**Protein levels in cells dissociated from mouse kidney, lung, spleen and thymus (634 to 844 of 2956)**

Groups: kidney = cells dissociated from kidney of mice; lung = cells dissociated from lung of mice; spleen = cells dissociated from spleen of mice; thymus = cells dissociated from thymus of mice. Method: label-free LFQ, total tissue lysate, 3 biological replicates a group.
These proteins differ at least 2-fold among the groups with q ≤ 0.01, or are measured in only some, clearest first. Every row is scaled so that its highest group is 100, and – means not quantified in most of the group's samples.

| gene | accession | protein | kidney | lung | spleen | thymus |
| --- | --- | --- | --- | --- | --- | --- |
| Oxsm | Q9D404 | 3-oxoacyl-[acyl-carrier-protein] synthase, mitochondrial | 76 | 100 | 13 | 5 |
| Apmap | Q9D7N9 | Adipocyte plasma membrane-associated protein | 63 | 100 | 15 | 10 |
| Arpc4 | P59999 | Actin-related protein 2/3 complex subunit 4 | 9 | 39 | 100 | 39 |
| Ppp1r7 | Q3UM45 | Protein phosphatase 1 regulatory subunit 7 | 3 | 16 | 65 | 100 |
| Supt6h | Q62383 | Transcription elongation factor SPT6 | – | 3 | 49 | 100 |
| Ankrd44 | B2RXR6 | Serine/threonine-protein phosphatase 6 regulatory ankyrin repeat subunit B | – | 4 | 96 | 100 |
| Cotl1 | Q9CQI6 | Coactosin-like protein | 7 | 42 | 100 | 24 |
| Elob | P62869 | Elongin-B | 6 | 18 | 64 | 100 |
| Rpl5 | P47962 | Large ribosomal subunit protein uL18 | 8 | 30 | 84 | 100 |
| Plcg2 | Q8CIH5 | 1-phosphatidylinositol 4,5-bisphosphate phosphodiesterase gamma-2 | – | 43 | 100 | 5 |
| Hspa4l | P48722 | Heat shock 70 kDa protein 4L | 9 | 31 | 20 | 100 |
| Mfge8 | P21956 | Lactadherin | 3 | 100 | 4 | – |
| Vwa5a | Q99KC8 | von Willebrand factor A domain-containing protein 5A | 6 | 100 | 71 | 33 |
| Cacybp | Q9CXW3 | Calcyclin-binding protein | 1 | 9 | 45 | 100 |
| Hsph1 | Q61699 | Heat shock protein 105 kDa | 5 | 6 | 65 | 100 |
| Cbl | P22682 | E3 ubiquitin-protein ligase CBL | – | 3 | 8 | 100 |
| Shmt1 | P50431 | Serine hydroxymethyltransferase, cytosolic | 78 | 7 | 36 | 100 |
| Rars2 | Q3U186 | Probable arginine--tRNA ligase, mitochondrial | 100 | – | 1 | – |
| Sars1 | P26638 | Serine--tRNA ligase, cytoplasmic | 4 | 31 | 95 | 100 |
| Psmd8 | Q9CX56 | 26S proteasome non-ATPase regulatory subunit 8 | 9 | 37 | 90 | 100 |
| Pdhx | Q8BKZ9 | Pyruvate dehydrogenase protein X component, mitochondrial | 100 | 31 | 6 | 9 |
| Rps12 | P63323 | Small ribosomal subunit protein eS12 | 11 | 22 | 87 | 100 |
| Wdr1 | O88342 | WD repeat-containing protein 1 | 12 | 100 | 94 | 66 |
| Eef2 | P58252 | Elongation factor 2 | 12 | 26 | 64 | 100 |
| Myh14 | Q6URW6 | Myosin-14 | – | 100 | – | <1 |
| Rps16 | P14131 | Small ribosomal subunit protein uS9 | 11 | 27 | 67 | 100 |
| Dcxr | Q91X52 | L-xylulose reductase | 100 | 12 | 11 | 4 |
| Atp5pd | Q9DCX2 | ATP synthase peripheral stalk subunit d, mitochondrial | 100 | 24 | 6 | 7 |
| Septin1 | P42209 | Septin-1 | – | 10 | 64 | 100 |
| Impdh1 | P50096 | Inosine-5'-monophosphate dehydrogenase 1 | – | 4 | 14 | 100 |
| Ddx5 | Q61656 | Probable ATP-dependent RNA helicase DDX5 | 4 | 9 | 76 | 100 |
| Prps1 | Q9D7G0 | Ribose-phosphate pyrophosphokinase 1 | 8 | 10 | 62 | 100 |
| Lonp1 | Q8CGK3 | Lon protease homolog, mitochondrial | 100 | 20 | 7 | 5 |
| Supt16h | Q920B9 | FACT complex subunit SPT16 | 4 | 6 | 38 | 100 |
| Rpl8 | P62918 | Large ribosomal subunit protein uL2 | 10 | 36 | 72 | 100 |
| Cox6a1 | P43024 | Cytochrome c oxidase subunit 6A1, mitochondrial | 100 | 24 | 7 | 8 |
| Fen1 | P39749 | Flap endonuclease 1 | – | 4 | 54 | 100 |
| Slc25a51 | Q5HZI9 | Mitochondrial nicotinamide adenine dinucleotide transporter SLC25A51 | 100 | – | 3 | – |
| Hnrnpf | Q9Z2X1 | Heterogeneous nuclear ribonucleoprotein F | 9 | 22 | 78 | 100 |
| Psma3 | O70435 | Proteasome subunit alpha type-3 | 9 | 99 | 99 | 100 |
| Ddt | O35215 | D-dopachrome decarboxylase | 100 | 9 | 48 | 38 |
| Hsp90aa1 | P07901 | Heat shock protein HSP 90-alpha | 9 | 20 | 46 | 100 |
| Actg1 | P63260 | Actin, cytoplasmic 2 | 11 | 100 | 68 | 54 |
| Limd2 | Q8BGB5 | LIM domain-containing protein 2 | – | 3 | 34 | 100 |
| Rtn4 | Q99P72 | Reticulon-4 | 19 | 100 | 14 | 9 |
| Dpp3 | Q99KK7 | Dipeptidyl peptidase 3 | 10 | 43 | 92 | 100 |
| Dpp4 | P28843 | Dipeptidyl peptidase 4 | 100 | 86 | 9 | 13 |
| Capzb | P47757 | F-actin-capping protein subunit beta | 11 | 65 | 100 | 80 |
| Septin7 | O55131 | Septin-7 | 7 | 89 | 67 | 100 |
| Tmem256 | Q5F285 | Transmembrane protein 256 | 100 | 12 | 4 | – |
| Fgg | Q8VCM7 | Fibrinogen gamma chain | – | 100 | 8 | – |
| Tgfb1 | P04202 | Transforming growth factor beta-1 proprotein | – | 100 | 8 | 3 |
| Pls1 | Q3V0K9 | Plastin-1 | 100 | 80 | 3 | – |
| Cct3 | P80318 | T-complex protein 1 subunit gamma | 13 | 25 | 72 | 100 |
| Ctnnd1 | P30999 | Catenin delta-1 | 5 | 100 | – | – |
| Nap1l1 | P28656 | Nucleosome assembly protein 1-like 1 | 4 | 35 | 57 | 100 |
| Sptbn1 | Q62261 | Spectrin beta chain, non-erythrocytic 1 | 31 | 100 | 12 | 15 |
| Ndufaf1 | Q9CWX2 | Complex I intermediate-associated protein 30, mitochondrial | 100 | 10 | 1 | 1 |
| Rps9 | Q6ZWN5 | Small ribosomal subunit protein uS4 | 12 | 30 | 92 | 100 |
| Tcea1 | P10711 | Transcription elongation factor A protein 1 | – | 2 | 100 | 72 |
| Spta1 | P08032 | Spectrin alpha chain, erythrocytic 1 | – | 100 | 4 | 3 |
| Syncrip | Q7TMK9 | Heterogeneous nuclear ribonucleoprotein Q | 11 | 21 | 59 | 100 |
| Gstt2 | Q61133 | Glutathione S-transferase theta-2 | 100 | 9 | 36 | 22 |
| Akr1b8 | P45377 | Aldose reductase-related protein 2 | 100 | 16 | 7 | 7 |
| Serpinh1 | P19324 | Serpin H1 | 84 | 100 | 3 | – |
| Mtco2 | P00405 | Cytochrome c oxidase subunit 2 | 100 | 14 | 6 | 4 |
| Efhd2 | Q9D8Y0 | EF-hand domain-containing protein D2 | 4 | 75 | 100 | 70 |
| Itga3 | Q62470 | Integrin alpha-3 | 5 | 100 | – | – |
| Rpl34 | Q9D1R9 | Large ribosomal subunit protein eL34 | 6 | 16 | 90 | 100 |
| Ppm1g | Q61074 | Protein phosphatase 1G | – | 5 | 73 | 100 |
| Slc25a5 | P51881 | ADP/ATP translocase 2 | 100 | 28 | 14 | 13 |
| Atic | Q9CWJ9 | Bifunctional purine biosynthesis protein ATIC | 4 | 37 | 100 | 83 |
| Clint1 | Q99KN9 | Clathrin interactor 1 | 6 | 87 | 86 | 100 |
| Entpd5 | Q9WUZ9 | Ectonucleoside triphosphate diphosphohydrolase 5 | 100 | – | 1 | 6 |
| Git2 | Q9JLQ2 | ARF GTPase-activating protein GIT2 | 28 | 2 | 73 | 100 |
| Eif3d | O70194 | Eukaryotic translation initiation factor 3 subunit D | 3 | 20 | 68 | 100 |
| Mtnd4 | P03911 | NADH-ubiquinone oxidoreductase chain 4 | 100 | – | 8 | 6 |
| Hnrnpa3 | Q8BG05 | Heterogeneous nuclear ribonucleoprotein A3 | 10 | 26 | 100 | 68 |
| Ms4a1 | P19437 | B-lymphocyte antigen CD20 | – | 2 | 100 | – |
| Eif3e | P60229 | Eukaryotic translation initiation factor 3 subunit E | 6 | 7 | 71 | 100 |
| Mtx2 | O88441 | Metaxin-2 | 100 | 19 | 5 | – |
| Prpf8 | Q99PV0 | Pre-mRNA-processing-splicing factor 8 | 7 | – | 100 | 88 |
| Psmc5 | P62196 | 26S proteasome regulatory subunit 8 | 7 | 20 | 44 | 100 |
| Hsd17b4 | P51660 | Peroxisomal multifunctional enzyme type 2 | 100 | 53 | 13 | 19 |
| Ddx3x/D1Pas1 | Q62167 | ATP-dependent RNA helicase DDX3X | 11 | 18 | 43 | 100 |
| Nt5c | Q9JM14 | 5'(3')-deoxyribonucleotidase, cytosolic type | 8 | 50 | 100 | 81 |
| Paics | Q9DCL9 | Bifunctional phosphoribosylaminoimidazole carboxylase/phosphoribosylaminoimidazole succinocarboxamide synthetase | 18 | 7 | 54 | 100 |
| Cox15 | Q8BJ03 | Heme A synthase COX15 | 100 | – | 2 | 3 |
| Fech | P22315 | Ferrochelatase, mitochondrial | 100 | 46 | 19 | 8 |
| Ndufa7 | Q9Z1P6 | NADH dehydrogenase [ubiquinone] 1 alpha subcomplex subunit 7 | 100 | 26 | 9 | 8 |
| Tmem30a | Q8VEK0 | Cell cycle control protein 50A | 43 | 100 | 18 | 9 |
| Tpd52 | Q62393 | Tumor protein D52 | 13 | 100 | 43 | 3 |
| Apoo | Q9DCZ4 | MICOS complex subunit Mic26 | 100 | 25 | – | 7 |
| Spg7 | Q3ULF4 | Mitochondrial inner membrane m-AAA protease component paraplegin | 100 | 5 | 11 | 7 |
| Anxa11 | P97384 | Annexin A11 | 10 | 100 | 22 | 28 |
| Hnrnpu | Q8VEK3 | Heterogeneous nuclear ribonucleoprotein U | 11 | 22 | 60 | 100 |
| Ptbp1 | P17225 | Polypyrimidine tract-binding protein 1 | 11 | 33 | 100 | 100 |
| Iscu | Q9D7P6 | Iron-sulfur cluster assembly enzyme ISCU | 100 | 34 | 11 | 13 |
| Rps11 | P62281 | Small ribosomal subunit protein uS17 | 8 | 22 | 85 | 100 |
| Tmed3 | Q78IS1 | Transmembrane emp24 domain-containing protein 3 | 23 | 100 | 11 | 9 |
| Uchl3 | Q9JKB1 | Ubiquitin carboxyl-terminal hydrolase isozyme L3 | 12 | 22 | 82 | 100 |
| Arpc3 | Q9JM76 | Actin-related protein 2/3 complex subunit 3 | 8 | 45 | 100 | 54 |
| Eci2 | Q9WUR2 | Enoyl-CoA delta isomerase 2 | 100 | 20 | 9 | 14 |
| Zap70 | P43404 | Tyrosine-protein kinase ZAP-70 | – | 2 | 35 | 100 |
| Ube2n | P61089 | Ubiquitin-conjugating enzyme E2 N | 9 | 38 | 88 | 100 |
| Pdhb | Q9D051 | Pyruvate dehydrogenase E1 component subunit beta, mitochondrial | 100 | 37 | 11 | 13 |
| Nlrx1 | Q3TL44 | NLR family member X1 | 100 | 22 | – | 5 |
| Ppid | Q9CR16 | Peptidyl-prolyl cis-trans isomerase D | – | 3 | 28 | 100 |
| Srrt | Q99MR6 | Serrate RNA effector molecule homolog | 2 | 3 | 100 | 91 |
| Rpl30 | P62889 | Large ribosomal subunit protein eL30 | 10 | 39 | 74 | 100 |
| Hadhb | Q99JY0 | Trifunctional enzyme subunit beta, mitochondrial | 100 | 33 | 14 | 16 |
| Cct8 | P42932 | T-complex protein 1 subunit theta | 14 | 11 | 64 | 100 |
| Igkc | P01837 | Immunoglobulin kappa constant | – | 17 | 100 | 6 |
| Gspt1 | Q8R050 | Eukaryotic peptide chain release factor GTP-binding subunit ERF3A | 4 | 42 | 67 | 100 |
| Hibch | Q8QZS1 | 3-hydroxyisobutyryl-CoA hydrolase, mitochondrial | 100 | 44 | 14 | 13 |
| Casp3 | P70677 | Caspase-3 | 6 | 16 | 30 | 100 |
| Cct5 | P80316 | T-complex protein 1 subunit epsilon | 13 | 16 | 65 | 100 |
| Ddx1 | Q91VR5 | ATP-dependent RNA helicase DDX1 | 4 | 20 | 72 | 100 |
| Aldh5a1 | Q8BWF0 | Succinate-semialdehyde dehydrogenase, mitochondrial | 100 | 7 | – | – |
| Rps20 | P60867 | Small ribosomal subunit protein uS10 | 5 | 46 | 100 | 83 |
| Blmh | Q8R016 | Bleomycin hydrolase | 6 | 36 | 57 | 100 |
| Nfs1 | Q9Z1J3 | Cysteine desulfurase | 100 | 20 | 10 | 6 |
| Rala | P63321 | Ras-related protein Ral-A | 24 | 100 | 10 | 17 |
| Ewsr1 | Q61545 | RNA-binding protein EWS | – | 9 | 69 | 100 |
| Tspan8 | Q8R3G9 | Tetraspanin-8 | 6 | 100 | – | – |
| Khsrp | Q3U0V1 | Far upstream element-binding protein 2 | – | 13 | 72 | 100 |
| Atad3a | Q925I1 | ATPase family AAA domain-containing protein 3A | 100 | 10 | 16 | 14 |
| Agpat3 | Q9D517 | 1-acyl-sn-glycerol-3-phosphate acyltransferase gamma | 100 | 34 | 14 | 10 |
| Gmfb | Q9CQI3 | Glia maturation factor beta | 9 | 20 | 86 | 100 |
| Rps15a | P62245 | Small ribosomal subunit protein uS8 | 14 | 18 | 66 | 100 |
| Tpm2 | P58774 | Tropomyosin beta chain | 8 | 100 | 81 | 31 |
| Ctsh | P49935 | Pro-cathepsin H | 8 | 100 | 4 | – |
| Gvin1 | Q80SU7 | Interferon-induced very large GTPase 1 | – | 2 | 100 | – |
| Vdac2 | Q60930 | Non-selective voltage-gated ion channel VDAC2 | 100 | 40 | 15 | 14 |
| Psmb3 | Q9R1P1 | Proteasome subunit beta type-3 | 7 | 35 | 100 | 77 |
| Fam107b | Q3TGF2 | Protein FAM107B | – | 6 | 87 | 100 |
| Dock8 | Q8C147 | Dedicator of cytokinesis protein 8 | – | 7 | 39 | 100 |
| Phb1 | P67778 | Prohibitin 1 | 100 | 32 | 15 | 14 |
| Farsb | Q9WUA2 | Phenylalanine--tRNA ligase beta subunit | 8 | 21 | 83 | 100 |
| Slirp | Q9D8T7 | SRA stem-loop-interacting RNA-binding protein, mitochondrial | 100 | 9 | 4 | 7 |
| Hnrnpd | Q60668 | Heterogeneous nuclear ribonucleoprotein D0 | 11 | 28 | 100 | 49 |
| Cd79a | P11911 | B-cell antigen receptor complex-associated protein alpha chain | – | 5 | 100 | – |
| Pkm | P52480 | Pyruvate kinase PKM | 15 | 88 | 87 | 100 |
| Esam | Q925F2 | Endothelial cell-selective adhesion molecule | 5 | 100 | – | – |
| Camk4 | P08414 | Calcium/calmodulin-dependent protein kinase type IV | – | – | 8 | 100 |
| Arpc2 | Q9CVB6 | Actin-related protein 2/3 complex subunit 2 | 12 | 42 | 100 | 58 |
| H4c1 | P62806 | Histone H4 | 4 | 90 | 56 | 100 |
| Tmsb4x | P20065 | Thymosin beta-4 | – | 40 | 100 | 4 |
| Usp7 | Q6A4J8 | Ubiquitin carboxyl-terminal hydrolase 7 | – | 5 | 65 | 100 |
| Eif4a1 | P60843 | Eukaryotic initiation factor 4A-I | 14 | 24 | 56 | 100 |
| Sri | Q6P069 | Sorcin | 14 | 41 | 100 | 43 |
| Mdh2 | P08249 | Malate dehydrogenase, mitochondrial | 100 | 43 | 15 | 16 |
| Mta2 | Q9R190 | Metastasis-associated protein MTA2 | – | 4 | 29 | 100 |
| Vwf | Q8CIZ8 | von Willebrand factor | – | 100 | 5 | – |
| Mcat | Q8R3F5 | Malonyl-CoA-acyl carrier protein transacylase, mitochondrial | 100 | 38 | 12 | 11 |
| Timm9 | Q9WV98 | Mitochondrial import inner membrane translocase subunit Tim9 | 100 | 58 | 24 | 12 |
| Hnrnpk | P61979 | Heterogeneous nuclear ribonucleoprotein K | 8 | 26 | 64 | 100 |
| Psmb4 | P99026 | Proteasome subunit beta type-4 | 7 | 100 | 78 | 63 |
| Ndufs4 | Q9CXZ1 | NADH dehydrogenase [ubiquinone] iron-sulfur protein 4, mitochondrial | 100 | 11 | 5 | 7 |
| Smc2 | Q8CG48 | Structural maintenance of chromosomes protein 2 | – | – | 6 | 100 |
| Psmd6 | Q99JI4 | 26S proteasome non-ATPase regulatory subunit 6 | 8 | 16 | 72 | 100 |
| Hsd17b8 | P50171 | (3R)-3-hydroxyacyl-CoA dehydrogenase | 100 | 37 | 21 | 12 |
| Ubr4 | A2AN08 | E3 ubiquitin-protein ligase UBR4 | – | – | 100 | 3 |
| Krt7 | Q9DCV7 | Keratin, type II cytoskeletal 7 | 2 | 100 | – | – |
| Ttll12 | Q3UDE2 | Tubulin--tyrosine ligase-like protein 12 | 3 | 7 | 17 | 100 |
| Sptan1 | P16546 | Spectrin alpha chain, non-erythrocytic 1 | 19 | 100 | 12 | 15 |
| Chchd3 | Q9CRB9 | MICOS complex subunit Mic19 | 100 | 44 | 12 | 14 |
| Mtco1 | P00397 | Cytochrome c oxidase subunit 1 | 100 | 7 | 17 | 21 |
| C1qbp | O35658 | Complement component 1 Q subcomponent-binding protein, mitochondrial | 100 | 13 | 22 | 19 |
| Psmc1 | P62192 | 26S proteasome regulatory subunit 4 | 12 | 40 | 58 | 100 |
| Rnh1 | Q91VI7 | Ribonuclease inhibitor | 9 | 100 | 82 | 15 |
| Eif5a/Eif5a2 | P63242 | Eukaryotic translation initiation factor 5A-1 | 10 | 32 | 65 | 100 |
| FAM120A | Q6A0A9 | Constitutive coactivator of PPAR-gamma-like protein 1 | 9 | 17 | 43 | 100 |
| Xpnpep1 | Q6P1B1 | Xaa-Pro aminopeptidase 1 | 100 | 13 | 14 | 11 |
| Vat1 | Q62465 | Synaptic vesicle membrane protein VAT-1 homolog | 6 | 100 | 10 | 8 |
| Prkar2b | P31324 | cAMP-dependent protein kinase type II-beta regulatory subunit | 12 | 100 | 5 | 5 |
| Eif4g1 | Q6NZJ6 | Eukaryotic translation initiation factor 4 gamma 1 | 4 | 10 | 57 | 100 |
| Letm1 | Q9Z2I0 | Mitochondrial proton/calcium exchanger protein | 100 | 17 | 13 | 9 |
| Aars2 | Q14CH7 | Alanine--tRNA ligase, mitochondrial | 100 | – | 6 | 39 |
| Eif3i | Q9QZD9 | Eukaryotic translation initiation factor 3 subunit I | 10 | 34 | 77 | 100 |
| Eif4a3 | Q91VC3 | Eukaryotic initiation factor 4A-III | 9 | 56 | 60 | 100 |
| Rbbp7 | Q60973 | Histone-binding protein RBBP7 | – | 11 | 36 | 100 |
| Gfm1 | Q8K0D5 | Elongation factor G, mitochondrial | 100 | 24 | 12 | 20 |
| Snd1 | Q78PY7 | Staphylococcal nuclease domain-containing protein 1 | 8 | 41 | 86 | 100 |
| Lgals3bp | Q07797 | Galectin-3-binding protein | 5 | 100 | 9 | 9 |
| Oxsr1 | Q6P9R2 | Serine/threonine-protein kinase OSR1 | 4 | 24 | 57 | 100 |
| Lyz2 | P08905 | Lysozyme C-2 | 26 | 100 | 8 | – |
| Naca | Q60817 | Nascent polypeptide-associated complex subunit alpha | 15 | 15 | 56 | 100 |
| Tcp1 | P11983 | T-complex protein 1 subunit alpha | 14 | 15 | 73 | 100 |
| Hsp90ab1 | P11499 | Heat shock protein HSP 90-beta | 16 | 35 | 64 | 100 |
| Ncstn | P57716 | Nicastrin | 18 | 100 | 15 | 13 |
| Cct7 | P80313 | T-complex protein 1 subunit eta | 14 | 22 | 63 | 100 |
| Coq8a | Q60936 | Atypical kinase COQ8A, mitochondrial | 100 | 17 | 4 | – |
| Rpl13 | P47963 | Large ribosomal subunit protein eL13 | 12 | 31 | 90 | 100 |
| Psma7 | Q9Z2U0 | Proteasome subunit alpha type-7 | 14 | 41 | 93 | 100 |
| Rars1 | Q9D0I9 | Arginine--tRNA ligase, cytoplasmic | 14 | 13 | 85 | 100 |
| Ostf1 | Q62422 | Osteoclast-stimulating factor 1 | 2 | 73 | 100 | 40 |
| Rpl32 | P62911 | Large ribosomal subunit protein eL32 | 10 | 41 | 100 | 83 |
| Cybc1 | Q3TYS2 | Cytochrome b-245 chaperone 1 | 8 | 61 | 100 | 25 |
| Dhodh | O35435 | Dihydroorotate dehydrogenase (quinone), mitochondrial | 100 | 70 | 11 | 14 |
| Macrod1 | Q922B1 | ADP-ribose glycohydrolase MACROD1 | 100 | 73 | 9 | 16 |
| Abhd12 | Q99LR1 | Lysophosphatidylserine lipase ABHD12 | 29 | 100 | 26 | 7 |
| Fn1 | P11276 | Fibronectin | 10 | 100 | 3 | – |
| Impa1 | O55023 | Inositol monophosphatase 1 | 7 | 39 | 100 | 62 |
| Anp32b | Q9EST5 | Acidic leucine-rich nuclear phosphoprotein 32 family member B | – | 9 | 51 | 100 |
| Mrps15 | Q9DC71 | Small ribosomal subunit protein uS15m | 100 | 18 | 7 | 13 |
| Rps28 | P62858 | Small ribosomal subunit protein eS28 | – | 10 | 88 | 100 |
| Ywhag | P61982 | 14-3-3 protein gamma | 12 | 100 | 70 | 12 |
| Ppp6r1 | Q7TSI3 | Serine/threonine-protein phosphatase 6 regulatory subunit 1 | – | 8 | 60 | 100 |
| Sfxn1 | Q99JR1 | Sideroflexin-1 | 100 | 29 | 18 | 13 |
| Prps2 | Q9CS42 | Ribose-phosphate pyrophosphokinase 2 | 10 | – | 32 | 100 |